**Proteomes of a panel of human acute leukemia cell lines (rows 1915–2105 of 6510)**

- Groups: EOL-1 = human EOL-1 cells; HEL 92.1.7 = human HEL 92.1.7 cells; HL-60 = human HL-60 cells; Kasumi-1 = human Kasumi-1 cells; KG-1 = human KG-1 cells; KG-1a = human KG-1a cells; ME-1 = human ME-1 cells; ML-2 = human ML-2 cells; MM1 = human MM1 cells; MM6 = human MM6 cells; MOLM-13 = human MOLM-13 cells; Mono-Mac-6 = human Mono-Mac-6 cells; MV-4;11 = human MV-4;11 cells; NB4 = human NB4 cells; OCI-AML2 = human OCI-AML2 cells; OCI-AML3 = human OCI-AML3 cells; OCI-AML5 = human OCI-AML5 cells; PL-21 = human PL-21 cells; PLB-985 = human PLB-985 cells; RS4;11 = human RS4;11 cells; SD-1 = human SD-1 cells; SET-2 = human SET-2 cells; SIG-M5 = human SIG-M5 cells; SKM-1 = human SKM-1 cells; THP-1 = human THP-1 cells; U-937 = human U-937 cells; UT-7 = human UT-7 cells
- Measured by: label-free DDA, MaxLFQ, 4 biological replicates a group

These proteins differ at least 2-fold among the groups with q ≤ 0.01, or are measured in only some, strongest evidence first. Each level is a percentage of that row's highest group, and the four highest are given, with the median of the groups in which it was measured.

Gene name	Accession	Protein	Levels
ABR	Q12979	Active breakpoint cluster region-related protein	MV-4;11 (100), OCI-AML2 (63), MOLM-13 (62), PL-21 (60), median of 25 (44)
IQGAP1	P46940	Ras GTPase-activating-like protein IQGAP1	ML-2 (100), RS4;11 (90), Mono-Mac-6 (75), MM1 (70), median of 27 (47)
CANX	P27824	Calnexin	HL-60 (100), PLB-985 (75), ME-1 (57), THP-1 (57), median of 27 (34)
STAU2	Q9NUL3	Double-stranded RNA-binding protein Staufen homolog 2	KG-1 (100), KG-1a (82), MM1 (61), RS4;11 (60), median of 27 (40)
NSD2	O96028	Histone-lysine N-methyltransferase NSD2	KG-1a (100), ML-2 (84), U-937 (77), EOL-1 (77), median of 27 (47)
LARP4B	Q92615	La-related protein 4B	UT-7 (100), HEL 92.1.7 (82), MV-4;11 (76), NB4 (75), median of 27 (63)
TRIP13	Q15645	Pachytene checkpoint protein 2 homolog	NB4 (100), HL-60 (91), SKM-1 (83), PLB-985 (78), median of 27 (53)
BLM	P54132	RecQ-like DNA helicase BLM	ML-2 (100), PL-21 (82), RS4;11 (80), NB4 (66), median of 27 (45)
SP100	P23497	Nuclear autoantigen Sp-100	SET-2 (100), KG-1a (92), KG-1 (82), THP-1 (82), median of 27 (63)
GNB2	P62879	Guanine nucleotide-binding protein G(I)/G(S)/G(T) subunit beta-2	NB4 (100), OCI-AML3 (82), RS4;11 (78), SKM-1 (74), median of 26 (50)
PSMG1	O95456	Proteasome assembly chaperone 1	UT-7 (100), U-937 (68), KG-1 (60), Mono-Mac-6 (57), median of 27 (39)
LLGL1	Q15334	Lethal(2) giant larvae protein homolog 1	SKM-1 (100), RS4;11 (82), OCI-AML5 (46), EOL-1 (42), median of 22 (28)
MRPL33	O75394	Large ribosomal subunit protein bL33m	HL-60 (100), PLB-985 (64), OCI-AML5 (55), OCI-AML3 (49), median of 25 (32)
GNB1	P62873	Guanine nucleotide-binding protein G(I)/G(S)/G(T) subunit beta-1	ME-1 (100), MV-4;11 (94), OCI-AML3 (92), SKM-1 (90), median of 27 (71)
IFRD2	Q12894	Interferon-related developmental regulator 2	NB4 (100), OCI-AML5 (97), HL-60 (84), KG-1 (84), median of 27 (47)
CYTH1	Q15438	Cytohesin-1	SD-1 (100), SKM-1 (49), Kasumi-1 (36), SIG-M5 (26), median of 21 (18)
H3-3A	P84243	Histone H3.3	ML-2 (100), ME-1 (95), HL-60 (89), RS4;11 (86), median of 27 (56)
DEGS1	O15121	Sphingolipid delta(4)-desaturase DES1	HL-60 (100), KG-1 (75), MOLM-13 (64), THP-1 (55), median of 27 (47)
GCLM	P48507	Glutamate--cysteine ligase regulatory subunit	HEL 92.1.7 (100), UT-7 (100), ML-2 (75), U-937 (65), median of 27 (44)
PPA2	Q9H2U2	Inorganic pyrophosphatase 2, mitochondrial	Kasumi-1 (100), HL-60 (98), MM1 (97), MM6 (93), median of 27 (57)
PIN1	Q13526	Peptidyl-prolyl cis-trans isomerase NIMA-interacting 1	UT-7 (100), NB4 (86), HEL 92.1.7 (54), KG-1a (47), median of 27 (37)
MRPL47	Q9HD33	Large ribosomal subunit protein uL29m	HL-60 (100), PLB-985 (64), SD-1 (57), ME-1 (56), median of 27 (41)
TTI1	O43156	TELO2-interacting protein 1 homolog	PL-21 (100), HL-60 (95), KG-1 (94), ME-1 (88), median of 27 (63)
CLGN	O14967	Calmegin	HL-60 (100), Kasumi-1 (82), ME-1 (56), PLB-985 (52), median of 27 (23)
PIGT	Q969N2	GPI-anchor transamidase component PIGT	HL-60 (100), ME-1 (74), THP-1 (66), MM1 (62), median of 27 (41)
VDAC1	P21796	Non-selective voltage-gated ion channel VDAC1	ME-1 (100), Kasumi-1 (92), HL-60 (91), PLB-985 (79), median of 27 (57)
NGLY1	Q96IV0	Peptide-N(4)-(N-acetyl-beta-glucosaminyl)asparagine amidase	ML-2 (100), HL-60 (94), SET-2 (79), MM1 (73), median of 27 (55)
MFSD1	Q9H3U5	Lysosomal dipeptide transporter MFSD1	HL-60 (100), Mono-Mac-6 (99), MM1 (99), MM6 (70), median of 17 (54)
UBE2T	Q9NPD8	Ubiquitin-conjugating enzyme E2 T	OCI-AML2 (100), RS4;11 (92), SKM-1 (86), PLB-985 (78), median of 27 (45)
LTV1	Q96GA3	Protein LTV1 homolog	U-937 (100), UT-7 (69), EOL-1 (64), KG-1 (58), median of 27 (44)
TRIM65	Q6PJ69	E3 ubiquitin-protein ligase TRIM65	Kasumi-1 (100), ME-1 (88), HL-60 (82), EOL-1 (71), median of 27 (43)
CS	O75390	Citrate synthase, mitochondrial	HL-60 (100), SET-2 (64), SIG-M5 (64), ME-1 (63), median of 27 (48)
DMAC1	Q96GE9	Distal membrane-arm assembly complex protein 1	NB4 (100), HEL 92.1.7 (95), ML-2 (81), OCI-AML3 (79), median of 26 (49)
HDDC3	Q8N4P3	Guanosine-3',5'-bis(diphosphate) 3'-pyrophosphohydrolase MESH1	MV-4;11 (100), EOL-1 (88), ML-2 (71), OCI-AML2 (67), median of 26 (43)
GRHPR	Q9UBQ7	Glyoxylate reductase/hydroxypyruvate reductase	ME-1 (100), MM1 (99), Kasumi-1 (90), KG-1 (70), median of 27 (52)
PML	P29590	Protein PML	ME-1 (100), UT-7 (92), KG-1 (76), KG-1a (72), median of 27 (40)
METTL9	Q9H1A3	Protein-L-histidine N-pros-methyltransferase	PL-21 (100), MM6 (96), SIG-M5 (76), Mono-Mac-6 (41), median of 11 (27)
SUGP2	Q8IX01	SURP and G-patch domain-containing protein 2	NB4 (100), Kasumi-1 (88), SET-2 (84), OCI-AML3 (69), median of 27 (55)
NFU1	Q9UMS0	NFU1 iron-sulfur cluster scaffold homolog, mitochondrial	KG-1 (100), NB4 (96), OCI-AML3 (80), SIG-M5 (75), median of 27 (52)
MRPL2	Q5T653	Large ribosomal subunit protein uL2m	HL-60 (100), PLB-985 (49), EOL-1 (46), SIG-M5 (46), median of 27 (36)
RUFY1	Q96T51	RUN and FYVE domain-containing protein 1	MM1 (100), ME-1 (92), PL-21 (91), Mono-Mac-6 (85), median of 27 (65)
HERC4	Q5GLZ8	Probable E3 ubiquitin-protein ligase HERC4	MM1 (100), SKM-1 (83), MM6 (77), Mono-Mac-6 (75), median of 27 (47)
PDRG1	Q9NUG6	p53 and DNA damage-regulated protein 1	U-937 (100), UT-7 (67), MV-4;11 (48), PL-21 (47), median of 26 (32)
GIPC1	O14908	PDZ domain-containing protein GIPC1	KG-1a (100), HEL 92.1.7 (96), UT-7 (81), OCI-AML3 (68), median of 25 (36)
GPATCH4	Q5T3I0	G patch domain-containing protein 4	PLB-985 (100), PL-21 (95), SIG-M5 (75), U-937 (74), median of 27 (43)
URB2	Q14146	Unhealthy ribosome biogenesis protein 2 homolog	HL-60 (100), Kasumi-1 (68), ML-2 (64), KG-1 (62), median of 27 (45)
NDUFA12	Q9UI09	NADH dehydrogenase [ubiquinone] 1 alpha subcomplex subunit 12	HL-60 (100), OCI-AML3 (81), MOLM-13 (81), MV-4;11 (76), median of 27 (43)
MRPL18	Q9H0U6	Large ribosomal subunit protein uL18m	HL-60 (100), SD-1 (72), MV-4;11 (60), SIG-M5 (57), median of 27 (36)
VPS39	Q96JC1	Vam6/Vps39-like protein	PL-21 (100), THP-1 (93), Mono-Mac-6 (92), OCI-AML3 (84), median of 27 (57)
EZH2	Q15910	Histone-lysine N-methyltransferase EZH2	RS4;11 (100), NB4 (86), UT-7 (79), THP-1 (77), median of 26 (58)
LYAR	Q9NX58	Cell growth-regulating nucleolar protein	SET-2 (100), UT-7 (100), NB4 (98), U-937 (75), median of 27 (50)
FAHD1	Q6P587	Oxaloacetate tautomerase FAHD1, mitochondrial	SET-2 (100), NB4 (78), KG-1a (76), SD-1 (72), median of 27 (49)
NUDT2	P50583	Bis(5'-nucleosyl)-tetraphosphatase [asymmetrical]	SKM-1 (100), ME-1 (94), KG-1 (79), THP-1 (71), median of 27 (52)
MSH6	P52701	DNA mismatch repair protein Msh6	HL-60 (100), NB4 (83), U-937 (65), RS4;11 (64), median of 27 (51)
USP48	Q86UV5	Ubiquitin carboxyl-terminal hydrolase 48	SET-2 (100), EOL-1 (66), UT-7 (63), MV-4;11 (56), median of 27 (41)
BRK1	Q8WUW1	Protein BRICK1	RS4;11 (100), SKM-1 (95), SD-1 (77), ME-1 (76), median of 27 (58)
PPP2R1B	P30154	Serine/threonine-protein phosphatase 2A 65 kDa regulatory subunit A beta isoform	SKM-1 (100), RS4;11 (64), U-937 (60), MM6 (59), median of 27 (45)
ATIC	P31939	Bifunctional purine biosynthesis protein ATIC	SD-1 (100), SIG-M5 (76), HEL 92.1.7 (72), SET-2 (69), median of 27 (47)
VDAC3	Q9Y277	Non-selective voltage-gated ion channel VDAC3	HL-60 (100), KG-1 (99), MOLM-13 (77), MV-4;11 (64), median of 27 (40)
RAB8B	Q92930	Ras-related protein Rab-8B	SD-1 (100), SET-2 (94), KG-1a (81), KG-1 (74), median of 27 (39)
CLCN7	P51798	H(+)/Cl(-) exchange transporter 7	ML-2 (100), PL-21 (98), Mono-Mac-6 (85), MM6 (81), median of 27 (46)
GTF2E2	P29084	Transcription initiation factor IIE subunit beta	ME-1 (100), MM1 (77), OCI-AML5 (69), SD-1 (66), median of 27 (53)
RIPK2	O43353	Receptor-interacting serine/threonine-protein kinase 2	KG-1 (100), ME-1 (22), MOLM-13 (21), OCI-AML5 (20), median of 21 (12)
POLR1G	O15446	DNA-directed RNA polymerase I subunit RPA34	U-937 (100), PLB-985 (100), MV-4;11 (83), RS4;11 (76), median of 27 (50)
IFIT5	Q13325	Interferon-induced protein with tetratricopeptide repeats 5	HL-60 (100), PL-21 (92), KG-1a (26), RS4;11 (20), median of 12 (12)
RHOXF2	Q9BQY4	Rhox homeobox family member 2	NB4 (100), EOL-1 (78), Mono-Mac-6 (59), ML-2 (43), median of 6 (43)
TMEM38B	Q9NVV0	Trimeric intracellular cation channel type B	MM1 (100), HL-60 (88), MM6 (76), ML-2 (58), median of 27 (31)
SLC35F2	Q8IXU6	Solute carrier family 35 member F2	KG-1 (100), KG-1a (93), NB4 (81), HL-60 (70), median of 19 (40)
PATL1	Q86TB9	Protein PAT1 homolog 1	KG-1a (100), SET-2 (78), SD-1 (67), U-937 (66), median of 27 (37)
CUTA	O60888	Protein CutA	U-937 (100), SET-2 (97), HEL 92.1.7 (81), MM1 (77), median of 27 (56)
CASP8	Q14790	Caspase-8	SET-2 (100), KG-1 (75), KG-1a (72), THP-1 (65), median of 27 (36)
PUS1	Q9Y606	Pseudouridylate synthase 1 homolog	HL-60 (100), ML-2 (67), ME-1 (58), PLB-985 (55), median of 27 (40)
POLB	P06746	DNA polymerase beta	KG-1 (100), RS4;11 (57), ME-1 (52), Kasumi-1 (51), median of 27 (22)
CD99L2	Q8TCZ2	CD99 antigen-like protein 2	MM1 (100), OCI-AML3 (97), U-937 (81), NB4 (79), median of 24 (36)
MRPL43	Q8N983	Large ribosomal subunit protein mL43	HL-60 (100), PLB-985 (50), SD-1 (46), MM6 (44), median of 27 (32)
DLGAP4	Q9Y2H0	Disks large-associated protein 4	OCI-AML3 (100), SKM-1 (95), MOLM-13 (92), NB4 (91), median of 27 (57)
MACROH2A1	O75367	Core histone macro-H2A.1	ME-1 (100), Kasumi-1 (95), MOLM-13 (78), MV-4;11 (68), median of 27 (52)
RWDD1	Q9H446	RWD domain-containing protein 1	EOL-1 (100), UT-7 (85), SD-1 (79), KG-1a (71), median of 27 (46)
YTHDF1	Q9BYJ9	YTH domain-containing family protein 1	SET-2 (100), KG-1a (90), UT-7 (89), ME-1 (75), median of 27 (50)
ENSA	O43768	Alpha-endosulfine	OCI-AML3 (100), SKM-1 (93), PL-21 (83), SET-2 (80), median of 27 (62)
VAV1	P15498	Proto-oncogene vav	KG-1a (100), SKM-1 (97), OCI-AML5 (88), MV-4;11 (84), median of 27 (59)
NFYB	P25208	Nuclear transcription factor Y subunit beta	RS4;11 (100), EOL-1 (71), HEL 92.1.7 (60), KG-1a (56), median of 26 (45)
BICD2	Q8TD16	Protein bicaudal D homolog 2	OCI-AML3 (100), SIG-M5 (77), PLB-985 (69), OCI-AML5 (66), median of 27 (51)
USP13	Q92995	Ubiquitin carboxyl-terminal hydrolase 13	MM1 (100), OCI-AML2 (81), THP-1 (73), RS4;11 (63), median of 23 (43)
PANK4	Q9NVE7	4'-phosphopantetheine phosphatase	Mono-Mac-6 (100), MM6 (94), KG-1a (70), ML-2 (61), median of 27 (35)
LRWD1	Q9UFC0	Leucine-rich repeat and WD repeat-containing protein 1	UT-7 (100), NB4 (96), Kasumi-1 (94), THP-1 (83), median of 27 (59)
CHAF1A	Q13111	Chromatin assembly factor 1 subunit A	UT-7 (100), OCI-AML5 (61), KG-1a (60), RS4;11 (58), median of 27 (40)
PDIA4	P13667	Protein disulfide-isomerase A4	NB4 (100), HL-60 (98), Mono-Mac-6 (75), MM6 (69), median of 27 (54)
STOML2	Q9UJZ1	Stomatin-like protein 2, mitochondrial	HL-60 (100), NB4 (87), PLB-985 (50), ME-1 (42), median of 27 (29)
RACGAP1	Q9H0H5	Rac GTPase-activating protein 1	HEL 92.1.7 (100), ML-2 (91), THP-1 (59), HL-60 (58), median of 27 (41)
STAP1	Q9ULZ2	Signal-transducing adaptor protein 1	KG-1a (100), UT-7 (75), SET-2 (68), ME-1 (41), median of 9 (32)
NMNAT1	Q9HAN9	Nicotinamide/nicotinic acid mononucleotide adenylyltransferase 1	MM1 (100), MOLM-13 (78), RS4;11 (63), PL-21 (61), median of 25 (48)
C8orf33	Q9H7E9	UPF0488 protein C8orf33	KG-1a (100), KG-1 (98), MOLM-13 (89), U-937 (87), median of 27 (65)
COX15	Q7KZN9	Heme A synthase COX15	HL-60 (100), Kasumi-1 (66), ML-2 (61), ME-1 (51), median of 27 (39)
GFM1	Q96RP9	Elongation factor G, mitochondrial	HL-60 (100), THP-1 (51), SIG-M5 (51), MM6 (45), median of 27 (37)
CEBPB	P17676	CCAAT/enhancer-binding protein beta	PL-21 (100), OCI-AML3 (66), MV-4;11 (55), ML-2 (51), median of 19 (25)
NUF2	Q9BZD4	Kinetochore protein Nuf2	UT-7 (100), OCI-AML5 (93), THP-1 (92), HEL 92.1.7 (87), median of 27 (64)
NADK	O95544	NAD kinase	Mono-Mac-6 (100), ML-2 (93), THP-1 (60), PL-21 (55), median of 25 (32)
THOC3	Q96J01	THO complex subunit 3	PLB-985 (100), HL-60 (85), KG-1a (61), KG-1 (55), median of 27 (42)
SEC61B	P60468	Protein transport protein Sec61 subunit beta	Kasumi-1 (100), Mono-Mac-6 (96), THP-1 (70), HL-60 (63), median of 27 (45)
NAP1L1	P55209	Nucleosome assembly protein 1-like 1	RS4;11 (100), Kasumi-1 (96), KG-1 (96), KG-1a (89), median of 27 (61)
TMED7/TICAM2	Q9Y3B3	Transmembrane emp24 domain-containing protein 7	ME-1 (100), ML-2 (80), MOLM-13 (78), MM1 (70), median of 27 (49)
KIFBP	Q96EK5	KIF-binding protein	NB4 (100), ML-2 (94), RS4;11 (88), THP-1 (85), median of 27 (67)
TOP1	P11387	DNA topoisomerase 1	HEL 92.1.7 (100), THP-1 (76), ME-1 (74), SET-2 (68), median of 27 (53)
FANCI	Q9NVI1	Fanconi anemia group I protein	THP-1 (100), ML-2 (84), SKM-1 (76), HL-60 (66), median of 27 (40)
THG1L	Q9NWX6	Probable tRNA(His) guanylyltransferase	HL-60 (100), UT-7 (97), PLB-985 (92), SD-1 (83), median of 27 (41)
MRPL24	Q96A35	Large ribosomal subunit protein uL24m	HL-60 (100), PLB-985 (65), OCI-AML3 (60), SD-1 (59), median of 27 (43)
CDCA5	Q96FF9	Sororin	RS4;11 (100), KG-1a (96), NB4 (89), SD-1 (74), median of 27 (50)
UNCX	A6NJT0	Homeobox protein unc-4 homolog	KG-1a (100), KG-1 (49), NB4 (20), PL-21 (12), median of 7 (12)
GNAI3	P08754	Guanine nucleotide-binding protein G(i) subunit alpha-3	HL-60 (100), U-937 (73), UT-7 (72), MOLM-13 (68), median of 27 (52)
PCMT1	P22061	Protein-L-isoaspartate(D-aspartate) O-methyltransferase	UT-7 (100), SET-2 (94), HEL 92.1.7 (63), Mono-Mac-6 (60), median of 27 (34)
CCDC90B	Q9GZT6	Coiled-coil domain-containing protein 90B, mitochondrial	ME-1 (100), HL-60 (69), KG-1a (42), KG-1 (42), median of 27 (28)
ATP5F1C	P36542	ATP synthase F(1) complex subunit gamma, mitochondrial	HL-60 (100), Kasumi-1 (74), MOLM-13 (71), MV-4;11 (70), median of 27 (48)
TUBA1C	Q9BQE3	Tubulin alpha-1C chain	Mono-Mac-6 (100), OCI-AML2 (95), U-937 (92), UT-7 (83), median of 27 (66)
POLR3E	Q9NVU0	DNA-directed RNA polymerase III subunit RPC5	UT-7 (100), SET-2 (82), PL-21 (80), HL-60 (72), median of 27 (55)
SLC25A3	Q00325	Solute carrier family 25 member 3	ML-2 (100), HL-60 (92), Kasumi-1 (88), NB4 (86), median of 27 (59)
ARMC8	Q8IUR7	Armadillo repeat-containing protein 8	SET-2 (100), THP-1 (100), KG-1 (90), SKM-1 (86), median of 27 (59)
HEATR3	Q7Z4Q2	HEAT repeat-containing protein 3	MM1 (100), KG-1 (89), Kasumi-1 (87), PL-21 (86), median of 27 (60)
SSR1	P43307	Translocon-associated protein subunit alpha	HL-60 (100), Mono-Mac-6 (79), ME-1 (75), MM6 (68), median of 27 (47)
RAB6A	P20340	Ras-related protein Rab-6A	ME-1 (100), SET-2 (70), HEL 92.1.7 (57), HL-60 (48), median of 27 (34)
MTARC1	Q5VT66	Mitochondrial amidoxime-reducing component 1	OCI-AML2 (100), SKM-1 (57), THP-1 (30), MM6 (24), median of 7 (24)
POFUT1	Q9H488	GDP-fucose protein O-fucosyltransferase 1	U-937 (100), HL-60 (52), NB4 (48), MM1 (44), median of 27 (29)
TIMM8B	Q9Y5J9	Mitochondrial import inner membrane translocase subunit Tim8 B	KG-1a (100), MV-4;11 (86), U-937 (86), SKM-1 (85), median of 27 (58)
FKBP2	P26885	Peptidyl-prolyl cis-trans isomerase FKBP2	KG-1a (100), HL-60 (74), MM1 (67), PLB-985 (60), median of 27 (38)
ATAD1	Q8NBU5	Outer mitochondrial transmembrane helix translocase	Kasumi-1 (100), HL-60 (92), NB4 (73), ME-1 (66), median of 27 (47)
GAMT	Q14353	Guanidinoacetate N-methyltransferase	OCI-AML5 (100), RS4;11 (97), MV-4;11 (84), Kasumi-1 (81), median of 21 (40)
HELLS	Q9NRZ9	Lymphoid-specific helicase	SD-1 (100), SKM-1 (94), THP-1 (90), RS4;11 (83), median of 27 (61)
NCAPD2	Q15021	Condensin complex subunit 1	ML-2 (100), U-937 (74), HEL 92.1.7 (73), THP-1 (72), median of 27 (57)
DBT	P11182	Lipoamide acyltransferase component of branched-chain alpha-keto acid dehydrogenase complex, mitochondrial	HL-60 (100), ME-1 (81), SD-1 (56), THP-1 (54), median of 27 (40)
QDPR	P09417	Dihydropteridine reductase	ME-1 (100), Kasumi-1 (92), EOL-1 (86), PL-21 (77), median of 27 (59)
RFLNB	Q8N5W9	Refilin-B	OCI-AML2 (100), OCI-AML5 (68), OCI-AML3 (55), ML-2 (44), median of 13 (24)
USP4	Q13107	Ubiquitin carboxyl-terminal hydrolase 4	THP-1 (100), Mono-Mac-6 (70), SET-2 (67), NB4 (66), median of 27 (38)
SNAP23	O00161	Synaptosomal-associated protein 23	HEL 92.1.7 (100), SKM-1 (79), OCI-AML5 (68), ME-1 (51), median of 27 (34)
UGGT1	Q9NYU2	UDP-glucose:glycoprotein glucosyltransferase 1	HL-60 (100), THP-1 (73), Kasumi-1 (63), MM1 (54), median of 27 (35)
GMFG	O60234	Glia maturation factor gamma	KG-1a (100), SET-2 (96), MV-4;11 (93), OCI-AML5 (89), median of 27 (59)
PPID	Q08752	Peptidyl-prolyl cis-trans isomerase D	PL-21 (100), RS4;11 (92), SKM-1 (89), SIG-M5 (82), median of 27 (64)
COQ9	O75208	Ubiquinone biosynthesis protein COQ9, mitochondrial	HL-60 (100), ME-1 (82), OCI-AML3 (68), Kasumi-1 (68), median of 27 (43)
STAMBP	O95630	STAM-binding protein	ML-2 (100), SD-1 (97), SKM-1 (96), RS4;11 (92), median of 27 (71)
COMMD8	Q9NX08	COMM domain-containing protein 8	SD-1 (100), U-937 (98), SKM-1 (93), HL-60 (90), median of 27 (68)
ST14	Q9Y5Y6	Suppressor of tumorigenicity 14 protein	SKM-1 (100), MM6 (23), PLB-985 (21), SIG-M5 (19), median of 10 (12)
CRLF3	Q8IUI8	Cytokine receptor-like factor 3	KG-1 (100), RS4;11 (96), KG-1a (94), SD-1 (77), median of 27 (48)
KIF20A	O95235	Kinesin-like protein KIF20A	U-937 (100), RS4;11 (84), THP-1 (83), ML-2 (72), median of 27 (45)
RBBP9	O75884	Serine hydrolase RBBP9	OCI-AML3 (100), UT-7 (88), SD-1 (87), PL-21 (83), median of 26 (47)
PPP1R7	Q15435	Protein phosphatase 1 regulatory subunit 7	SD-1 (100), MOLM-13 (89), MV-4;11 (83), SET-2 (83), median of 27 (63)
ZMYM4	Q5VZL5	Zinc finger MYM-type protein 4	SET-2 (100), HEL 92.1.7 (83), MM6 (79), OCI-AML2 (77), median of 27 (58)
ITGA6	P23229	Integrin alpha-6	U-937 (100), ME-1 (80), KG-1 (74), SD-1 (53), median of 24 (22)
THNSL1	Q8IYQ7	Threonine synthase-like 1	HEL 92.1.7 (100), Kasumi-1 (61), RS4;11 (60), ME-1 (54), median of 17 (33)
CELF1	Q92879	CUGBP Elav-like family member 1	UT-7 (100), Mono-Mac-6 (87), SD-1 (72), Kasumi-1 (62), median of 27 (45)
VAPB	O95292	Vesicle-associated membrane protein-associated protein B/C	NB4 (100), RS4;11 (100), ME-1 (99), Kasumi-1 (82), median of 27 (60)
PSMF1	Q92530	Proteasome inhibitor PI31 subunit	UT-7 (100), SD-1 (62), U-937 (60), NB4 (58), median of 27 (45)
DNMT1	P26358	DNA (cytosine-5)-methyltransferase 1	UT-7 (100), NB4 (83), KG-1a (66), HEL 92.1.7 (58), median of 27 (42)
SPCS2	Q15005	Signal peptidase complex subunit 2	HL-60 (100), SD-1 (65), Mono-Mac-6 (53), MM6 (51), median of 27 (41)
CAPNS1	P04632	Calpain small subunit 1	SET-2 (100), OCI-AML2 (88), ME-1 (65), KG-1a (63), median of 27 (46)
PRDX3	P30048	Thioredoxin-dependent peroxide reductase, mitochondrial	HL-60 (100), THP-1 (77), MOLM-13 (72), Kasumi-1 (70), median of 27 (46)
RNF214	Q8ND24	RING finger protein 214	ME-1 (100), KG-1a (89), HEL 92.1.7 (80), UT-7 (57), median of 27 (41)
MRPS11	P82912	Small ribosomal subunit protein uS11m	HL-60 (100), OCI-AML5 (84), PLB-985 (70), KG-1 (64), median of 27 (43)
ATP6AP1	Q15904	V-type proton ATPase subunit S1	HL-60 (100), Mono-Mac-6 (94), U-937 (90), MM6 (84), median of 27 (41)
TOP2A	P11388	DNA topoisomerase 2-alpha	HEL 92.1.7 (100), SIG-M5 (98), THP-1 (91), UT-7 (90), median of 27 (49)
PAFAH1B2	P68402	Platelet-activating factor acetylhydrolase IB subunit alpha2	ME-1 (100), HEL 92.1.7 (75), KG-1a (61), MM1 (54), median of 27 (39)
MMS19	Q96T76	MMS19 nucleotide excision repair protein homolog	Kasumi-1 (100), U-937 (78), HL-60 (74), SET-2 (72), median of 27 (54)
RMND1	Q9NWS8	Required for meiotic nuclear division protein 1 homolog	EOL-1 (100), HL-60 (98), MM6 (87), Mono-Mac-6 (79), median of 27 (37)
DERA	Q9Y315	Deoxyribose-phosphate aldolase	RS4;11 (100), SET-2 (99), MM1 (95), PL-21 (83), median of 27 (58)
PPIF	P30405	Peptidyl-prolyl cis-trans isomerase F, mitochondrial	HEL 92.1.7 (100), MM1 (81), KG-1 (78), ML-2 (65), median of 27 (49)
LAMTOR3	Q9UHA4	Ragulator complex protein LAMTOR3	MM1 (100), Mono-Mac-6 (63), SKM-1 (61), EOL-1 (60), median of 27 (45)
ARPP19	P56211	cAMP-regulated phosphoprotein 19	U-937 (100), RS4;11 (96), ME-1 (93), SKM-1 (88), median of 27 (58)
FOXP1	Q9H334	Forkhead box protein P1	OCI-AML2 (100), THP-1 (88), Kasumi-1 (86), SIG-M5 (81), median of 25 (54)
C1QBP	Q07021	Complement component 1 Q subcomponent-binding protein, mitochondrial	HL-60 (100), OCI-AML5 (79), OCI-AML2 (78), MV-4;11 (78), median of 27 (52)
DNAJC13	O75165	DnaJ homolog subfamily C member 13	OCI-AML3 (100), PL-21 (72), SKM-1 (66), Kasumi-1 (66), median of 27 (43)
STK4	Q13043	Serine/threonine-protein kinase 4	SD-1 (100), SIG-M5 (81), PL-21 (66), OCI-AML2 (60), median of 27 (47)
ROCK2	O75116	Rho-associated protein kinase 2	OCI-AML3 (100), SET-2 (70), HEL 92.1.7 (57), U-937 (52), median of 27 (34)
PITHD1	Q9GZP4	PITH domain-containing protein 1	UT-7 (100), HEL 92.1.7 (94), SD-1 (63), U-937 (62), median of 27 (41)
DLG1	Q12959	Disks large homolog 1	SET-2 (100), KG-1a (96), MM1 (95), SKM-1 (89), median of 27 (71)
TXLNG	Q9NUQ3	Gamma-taxilin	SET-2 (100), U-937 (96), RS4;11 (76), SD-1 (72), median of 27 (47)
TPD52L2	O43399	Tumor protein D54	PL-21 (100), Mono-Mac-6 (91), NB4 (85), MM1 (83), median of 27 (61)
GTPBP3	Q969Y2	5-taurinomethyluridine-[tRNA] synthase subunit GTPB3, mitochondrial	HL-60 (100), PLB-985 (47), KG-1 (37), SD-1 (30), median of 23 (21)
DNAJC6	O75061	Auxilin	HEL 92.1.7 (100), UT-7 (21), SET-2 (19), KG-1 (2)
TRIP11	Q15643	Thyroid receptor-interacting protein 11	MM1 (100), MM6 (88), KG-1a (84), MOLM-13 (70), median of 27 (52)
MT-ND4	P03905	NADH-ubiquinone oxidoreductase chain 4	HL-60 (100), OCI-AML5 (61), EOL-1 (57), MOLM-13 (56), median of 26 (31)
MRPL39	Q9NYK5	Large ribosomal subunit protein mL39	HL-60 (100), PLB-985 (57), SD-1 (52), SIG-M5 (51), median of 27 (35)
CHCHD6	Q9BRQ6	MICOS complex subunit MIC25	HL-60 (100), KG-1a (85), Kasumi-1 (77), SKM-1 (77), median of 20 (37)
SRPRA	P08240	Signal recognition particle receptor subunit alpha	Mono-Mac-6 (100), PLB-985 (93), THP-1 (91), ME-1 (75), median of 27 (51)
DMAC2L	Q99766	ATP synthase subunit s, mitochondrial	HL-60 (100), ME-1 (58), PLB-985 (50), MV-4;11 (49), median of 24 (26)
COMMD1	Q8N668	COMM domain-containing protein 1	EOL-1 (100), NB4 (94), U-937 (90), ML-2 (89), median of 27 (62)
ARFGAP3	Q9NP61	ADP-ribosylation factor GTPase-activating protein 3	SET-2 (100), Kasumi-1 (95), OCI-AML3 (86), OCI-AML2 (79), median of 26 (59)
GDI2	P50395	Rab GDP dissociation inhibitor beta	RS4;11 (100), Kasumi-1 (90), EOL-1 (83), MV-4;11 (81), median of 27 (61)
EPX	P11678	Eosinophil peroxidase	NB4 (100), MOLM-13 (6), HL-60 (2), EOL-1 (1), median of 7 (1)
TAPT1	Q6NXT6	Transmembrane anterior posterior transformation protein 1 homolog	HL-60 (100), KG-1a (55), MM1 (50), PL-21 (48), median of 21 (23)
ITSN2	Q9NZM3	Intersectin-2	HEL 92.1.7 (100), SET-2 (95), SD-1 (80), ME-1 (72), median of 27 (47)
SSNA1	O43805	Microtubule nucleation factor SSNA1	SD-1 (100), PLB-985 (91), OCI-AML5 (87), KG-1a (81), median of 25 (48)
FKBP3	Q00688	Peptidyl-prolyl cis-trans isomerase FKBP3	KG-1a (100), RS4;11 (100), Kasumi-1 (88), UT-7 (87), median of 27 (69)
CDC34	P49427	Ubiquitin-conjugating enzyme E2 R1	U-937 (100), MM6 (80), Mono-Mac-6 (77), PL-21 (75), median of 27 (53)